## Outer membrane vesicle proteome of Bacteroides thetaiotaomicron VPI-5482 glucose-metabolism and ppGpp-deficient mutants [1-216 of 648]

Outer membrane vesicles were collected from cultures of the human gut commensal Bacteroides thetaiotaomicron: wild type, a thymidine kinase (tdk) deletion strain commonly used as the background for making gene deletions in this species, and several mutants. These were a deletion of the glucokinase RokA, which phosphorylates glucose, a deletion of glucose-6-phosphate dehydrogenase (BT1221), the first enzyme of the oxidative pentose phosphate pathway, and a ppGpp0 strain that cannot make the stringent-response alarmone ppGpp, alone and combined with the glucokinase deletion. Bacteroides degrades complex glycans through polysaccharide utilization loci, which encode paired SusC-like outer membrane transporters, SusD-like glycan-binding lipoproteins and surface glycoside hydrolases, many of them packaged into vesicles.

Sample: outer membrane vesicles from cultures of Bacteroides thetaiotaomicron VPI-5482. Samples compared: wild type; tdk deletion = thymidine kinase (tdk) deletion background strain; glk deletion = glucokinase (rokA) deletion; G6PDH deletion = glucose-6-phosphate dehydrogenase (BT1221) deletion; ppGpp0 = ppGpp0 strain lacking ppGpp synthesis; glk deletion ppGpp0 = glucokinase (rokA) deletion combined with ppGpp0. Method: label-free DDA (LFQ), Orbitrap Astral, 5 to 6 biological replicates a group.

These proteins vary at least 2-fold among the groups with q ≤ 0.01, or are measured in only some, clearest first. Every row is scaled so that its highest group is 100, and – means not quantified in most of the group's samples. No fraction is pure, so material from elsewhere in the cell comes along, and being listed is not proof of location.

gene_name,protein,wild type,tdk deletion,glk deletion,G6PDH deletion,ppGpp0,glk deletion ppGpp0
BT_3346,SusC homolog,<1,<1,100,<1,<1,92
BT_3792,"Putative alpha-1,6-mannanase",14,21,100,<1,13,70
BT_3024,SusC homolog,1,1,100,1,1,92
BT_4295,Putative chitobiase,9,15,100,<1,11,75
BT_2627,"Putative cell surface protein, have conserved domain",4,7,100,<1,4,74
BT_4299,Putative cell surface protein,1,4,100,<1,2,77
BT_3026,"Glycosylhydrolase, putative xylanase",1,1,100,<1,2,69
BT_2626,SusC homolog,8,14,100,1,6,74
BT_3345,SusD homolog,<1,<1,100,–,–,72
BT_2623,"Putative alpha-1,6-mannanase",7,10,100,1,15,74
BT_2625,SusD homolog,7,9,100,2,7,82
BT_3787,IPT/TIG domain-containing protein,17,27,100,<1,24,67
BT_3789,SusD homolog,11,17,100,1,11,62
BT_3791,Concanavalin A-like lectin/glucanase,12,20,100,<1,12,69
BT_3788,SusC homolog,18,29,100,2,21,67
BT_2624,DUF4361 domain-containing protein,11,14,100,2,14,73
BT_0692,Putative calcineurin superfamily phosphohydrolase,54,36,1,9,100,3
BT_4247,SusC homolog,21,33,100,4,13,57
BT_3383,Homeodomain-like protein,54,52,2,18,100,4
BT_2560,SusC homolog,4,6,100,–,<1,61
BT_2805,SusC homolog,9,11,100,<1,9,93
BT_2156,Putative sugar phosphate isomerase/epimerase,2,2,100,3,2,90
BT_3025,SusD homolog,12,10,81,3,21,100
BT_3347,Quinoprotein amine dehydrogenase,<1,<1,100,–,<1,99
BT_0209,DUF5003 domain-containing protein,9,8,3,100,17,<1
BT_3741,BACON domain-containing protein,64,73,4,37,100,7
BT_3561,DUF5689 domain-containing protein,89,78,6,26,100,7
BT_4246,SusD homolog,30,40,100,2,22,57
BT_3382,DUF5722 domain-containing protein,61,60,4,26,100,5
BT_3740,Fib_succ_major domain-containing protein,71,83,5,43,100,9
BT_4245,DUF1735 domain-containing protein,15,23,100,2,13,51
BT_4081,SusC homolog,7,9,100,11,3,46
BT_1927,Lipoprotein,6,5,3,100,5,2
BT_2989,Lipoprotein,27,19,1,20,100,9
BT_3067,Quinoprotein amine dehydrogenase,57,66,4,39,100,5
BT_3790,DUF4361 domain-containing protein,28,37,100,3,30,66
BT_2658,Fimbrillin_C domain-containing protein,7,5,8,100,2,1
BT_3066,Peptidase M12B domain-containing protein,63,69,5,54,100,7
BT_0224,Lipocalin-like protein,67,59,4,22,100,4
BT_2033,SusD homolog,43,45,4,41,100,8
BT_3222,DUF4848 domain-containing protein,51,91,100,2,73,6
BT_3046,SusC homolog,46,39,100,44,3,77
BT_0317,SusC homolog,19,28,100,5,12,48
BT_4040,Putative galactose oxidase,17,33,94,5,40,100
BT_1073,DUF4136 domain-containing protein,100,88,7,24,34,3
BT_4039,SusC homolog,18,37,85,6,45,100
BT_3751,SusC homolog,42,65,100,3,14,86
BT_0029,SusC homolog,28,3,16,100,44,15
BT_0755,SusD homolog,32,38,100,8,23,69
BT_3782,Glycoside hydrolase family 73,6,8,53,2,5,100
BT_1047,SusD homolog,32,49,100,5,4,56
BT_4038,SusD homolog,22,42,82,6,77,100
BT_2807,"Glycoside hydrolase, family 35",30,36,100,2,39,100
BT_2451,Putative pyrogenic exotoxin B,12,17,79,3,25,100
BT_0884,Outer membrane efflux protein oprM,12,10,28,100,17,39
BT_3750,SusC homolog,35,56,100,6,17,77
BT_2219,Inhibitor_I69 domain-containing protein,52,41,–,20,100,3
BT_0318,SusD homolog,37,49,100,5,19,42
BT_2095,Putative surface layer protein,54,40,9,29,100,9
BT_0206,SusC homolog,<1,<1,2,100,<1,–
BT_4080,Putative cell surface protein,12,14,100,14,9,50
BT_1488,Putative cell surface protein,75,75,12,55,100,18
BT_0645,OMP_b-brl domain-containing protein,96,91,9,49,100,12
BT_1487,Quinonprotein alcohol dehydrogenase-like protein,74,63,12,56,100,15
BT_0754,SusC homolog,24,34,100,8,21,65
BT_2904,SusD homolog,80,80,59,4,100,56
BT_3569,SusC homolog,11,8,32,100,14,40
BT_2268,SusC homolog,12,8,15,100,6,6
BT_1763,SusC homolog,61,69,42,100,9,58
BT_0866,SusD homolog,22,22,100,6,19,65
BT_2621,Putative O-antigen related protein,7,10,92,2,9,100
BT_2269,SusD homolog,12,9,15,100,7,5
BT_0362,SusC homolog,66,100,77,2,21,69
BT_2064,DUF4374 domain-containing protein,100,63,8,58,91,9
BT_2364,SusC homolog,61,63,18,100,37,12
BT_4167,FAS1 domain-containing protein,68,100,63,7,83,66
BT_4166,Putative lipoprotein,73,87,79,5,100,68
BT_3012,SusC homolog,6,9,100,3,3,53
BT_1486,Quinoprotein amine dehydrogenase-like protein,71,70,12,55,100,18
BT_0922,Putative lipoprotein,100,72,3,38,88,8
BT_3568,SusD homolog,12,9,32,100,17,30
BT_0319,SusD/RagB family nutrient-binding outer membrane lipoprotein,39,58,100,5,19,39
BT_3437,MACPF domain-containing protein,89,75,5,21,100,–
BT_2365,SusD homolog,71,74,17,100,60,13
BT_3567,Periplasmic beta-glucosidase,14,11,46,100,13,60
BT_1954,Putative surface layer protein,67,56,12,40,100,15
BT_3259,DUF3836 domain-containing protein,100,100,25,42,62,11
BT_4298,SusC homolog,10,18,100,8,10,93
BT_0867,SusC homolog,8,12,100,5,5,59
BT_1049,Putative patatin-like protein,58,78,100,12,21,85
BT_4357,SusC homolog,2,2,100,3,–,57
BT_0440,SusD homolog,11,22,71,10,11,100
BT_0641,Lipoprotein,73,71,10,35,100,14
BT_3413,DUF5723 domain-containing protein,88,87,18,12,100,32
BT_2032,SusC homolog,36,45,4,40,100,7
BT_2758,Phosphate-selective porin O and P,18,21,58,100,15,42
BT_3742,DUF5018 domain-containing protein,75,57,12,50,100,17
BT_1553,SusD homolog,53,49,17,100,68,22
BT_3562,DUF5689 domain-containing protein,80,78,14,44,100,19
BT_0166,Putative thiol-disulfide isomerase,72,66,11,42,100,14
BT_0586,Lipoprotein,82,82,21,100,63,12
BT_0452,SusC homolog,45,49,73,11,38,100
BT_0504,TonB-dependent outer membrane receptor,13,10,30,100,14,29
BT_3752,SusD homolog,72,100,88,8,56,67
BT_4404,SusC homolog,7,12,100,–,1,42
BT_4633,SusD homolog,100,90,76,7,75,24
BT_3727,DUF6242 domain-containing protein,80,72,19,82,100,15
BT_1046,SusC homolog,39,55,100,12,13,73
BT_2261,Lipid-binding hydrolase,76,63,19,100,50,13
BT_1760,Glycoside hydrolase family 32,84,89,38,100,12,56
BT_4634,SusC homolog,73,74,100,5,14,43
BT_4112,Putative Fibronectin,16,21,100,17,13,63
BT_0451,SusD homolog,63,62,69,13,65,100
BT_3604,SusC homolog,39,35,83,100,13,98
BT_1871,Retaining alpha-galactosidase,43,42,44,6,83,100
BT_0865,Putative chitobiase,2,4,100,4,1,47
BT_0030,SusD homolog,50,11,9,55,100,10
BT_1074,OMP_b-brl domain-containing protein,100,80,7,28,24,9
BT_2757,L-asparaginase II,20,19,43,100,15,50
BT_4382,DUF4831 family protein,89,100,8,11,71,22
BT_4296,MscS mechanosensitive ion channel,11,17,100,–,13,88
BT_0418,Outer membrane porin F,93,83,12,34,100,14
BT_3960,"Alpha-1,2-mannosidase-like protein",93,100,52,15,98,38
BT_1440,SusC homolog,10,9,26,100,11,19
fusA,Elongation factor G,37,22,–,40,100,3
BT_2264,Outer membrane protein Omp121,80,67,21,100,46,16
BT_4114,SusC homolog,18,24,100,17,15,70
BT_3045,SusD homolog,44,31,100,29,8,70
BT_2263,Putative lipoprotein,81,69,20,100,51,17
BT_0210,Leucine-rich repeat protein,6,4,3,100,25,–
BT_2905,SusC homolog,33,42,100,8,19,95
BT_2676,OMP_b-brl domain-containing protein,73,100,6,4,99,47
BT_3855,SusD homolog,71,100,90,15,33,76
BT_3958,SusC homolog,57,64,100,14,54,66
BT_1452,Putative outer membrane protein,14,10,22,100,15,21
BT_1552,SusC homolog,52,51,20,100,53,28
BT_2559,SusD homolog,37,35,100,9,32,52
BT_1050,"Coagulation factor 5/8 type, C-terminal",47,65,100,14,12,76
BT_3237,Substrate import-associated zinc metallohydrolase lipoprotein,76,100,44,26,56,17
BT_3753,Endo-beta-N-acetylglucosaminidase F2 (Mannosyl-glycoprotein endo-beta-N-acetyl-glucosaminidase F2),68,95,100,10,54,76
BT_4090,SusC homolog,7,4,100,34,5,34
tuf,Elongation factor Tu,25,17,–,21,100,9
BT_1491,DUF4465 domain-containing protein,68,71,15,45,100,24
BT_0211,Leucine-rich repeat protein,11,10,4,100,19,–
BT_4480,Putative cell surface protein,19,15,29,100,27,32
BT_3854,SusC homolog,78,100,91,16,38,74
BT_4500,Fimbrillin family protein,16,12,21,100,22,11
BT_3014,Putative chitobiase,12,15,100,8,9,54
BT_4707,SusC homolog,9,10,100,3,–,19
BT_1761,DUF4960 domain-containing protein,84,95,38,100,12,55
BT_0439,SusC homolog,22,33,73,22,20,100
BT_2920,SusC homolog,20,28,100,13,9,49
BT_0207,SusD homolog,3,3,4,100,5,–
BT_2262,DUF5012 domain-containing protein,91,73,26,100,55,19
BT_4085,SusD homolog,31,11,100,12,93,43
BT_3235,BACON domain-containing protein,62,100,56,28,51,18
BT_1939,Putative outer membrane receptor,37,16,52,100,36,52
BT_1280,SusC homolog,2,6,100,2,22,29
BT_3433,DUF5119 domain-containing protein,66,54,18,31,100,16
BT_3088,SusE domain-containing protein,36,38,33,15,100,34
BT_3959,SusD homolog,87,80,100,16,77,69
BT_2260,Outer membrane protein Omp121,76,71,20,81,100,21
BT_1896,Putative cell surface antigen,52,43,14,100,100,20
BT_1573,Porin-like protein,21,19,74,100,23,32
BT_4268,SusD homolog,11,19,100,–,16,96
BT_2500,DUF3836 domain-containing protein,27,26,12,98,100,46
BT_1308,Clostripain-related protein,69,68,18,61,100,26
BT_3860,Concanavalin A-like lectin/glucanase,79,100,74,18,49,76
BT_2170,Lipoprotein,53,57,19,16,100,41
BT_1574,Putative outer membrane protein,100,98,36,64,92,17
BT_1439,SusD homolog,14,12,27,100,15,18
BT_4244,Peptidase M60 domain-containing protein,48,67,100,7,44,68
BT_2259,Putative lipoprotein,82,77,23,94,100,23
BT_1063,Putative lipoprotein,57,56,28,100,95,19
BT_3239,SusC homolog,75,100,50,26,54,20
BT_3236,DUF4987 domain-containing protein,90,100,52,26,60,21
BT_1066,DUF3575 domain-containing protein,22,16,22,100,21,28
BT_2081,PCMD domain-containing protein,26,22,35,100,28,29
BT_4562,OMP_b-brl domain-containing protein,36,32,18,100,33,20
BT_4676,Putative periplasmic protein,24,19,57,100,25,46
BT_0441,Putative chitobiase,22,35,72,19,21,100
BT_4306,DUF4270 domain-containing protein,78,63,26,100,82,21
BT_4724,SusC homolog,97,100,57,21,45,44
rpsB,Small ribosomal subunit protein uS2,14,13,–,1,100,2
BT_4163,FAS1 domain-containing protein,69,97,100,16,89,88
BT_2499,Peptide methionine sulfoxide reductase MsrB (EC 1.8.4.12) (Peptide-methionine (R)-S-oxide reductase)],22,13,61,100,12,41
BT_0502,TonB-dependent outer membrane receptor,25,22,20,100,27,27
BT_4165,SusD homolog,72,85,53,11,100,52
BT_4725,SusD homolog,100,94,45,20,55,35
BT_1507,DUF4988 domain-containing protein,31,26,31,100,43,22
BT_3013,SusD homolog,87,65,100,13,88,76
BT_1312,Serine protease,96,74,17,57,100,36
BT_3856,DUF3823 domain-containing protein,82,100,93,18,47,84
BT_2894,SusC homolog,15,18,100,71,15,58
BT_1792,Putative cell surface protein,35,26,25,100,45,22
BT_1926,OMP_b-brl domain-containing protein,–,–,3,100,–,–
BT_1762,SusD homolog,91,100,25,63,19,42
BT_1391,Bacterial outer membrane protein,30,26,19,100,45,41
BT_3381,DUF5722 domain-containing protein,63,64,23,100,83,29
BT_0483,SusC homolog,23,31,100,56,17,83
BT_3984,SusD homolog,71,100,65,19,53,65
BT_3483,SusC homolog,49,77,100,36,23,68
BT_3961,DUF4302 domain-containing protein,66,68,100,19,56,74
BT_3859,GxGYxY motif-containing protein,84,100,72,19,55,68
BT_1029,SusC homolog,4,3,100,18,–,72
BT_0294,Carboxypeptidase regulatory region,24,10,24,100,23,4
BT_1938,Putative lipoprotein,43,18,50,100,67,54
BT_4048,DUF1573 domain-containing protein,100,92,20,67,92,31
BT_3238,SusD homolog,78,100,51,24,60,24
BT_0449,Family 10 glycosylhydrolase,42,48,65,17,39,100
BT_3769,DUF4890 domain-containing protein,26,22,30,100,20,15
BT_4089,SusD homolog,27,12,100,38,30,50
susF,Outer membrane protein SusF,78,100,29,9,51,29
BT_3986,Putative patatin-like protein,68,100,80,20,38,89
BT_2817,Putative TonB-dependent receptor,100,91,13,12,90,36
BT_0268,SusC homolog,29,–,90,10,54,100

SusC/SusD pairs and glycoside hydrolases from several polysaccharide utilization loci, including the BT3787–BT3792 alpha-mannan locus and the BT2623–BT2627 and BT3024–BT3026 clusters, are highest in both glucokinase-deficient strains and low in the others. A different set, including BT3382, BT3383, BT3740, BT3741 and BT0692, is highest in the ppGpp0 strain and low in both glucokinase mutants. Vesicle cargo reflects what is packaged at the outer membrane rather than the whole-cell proteome.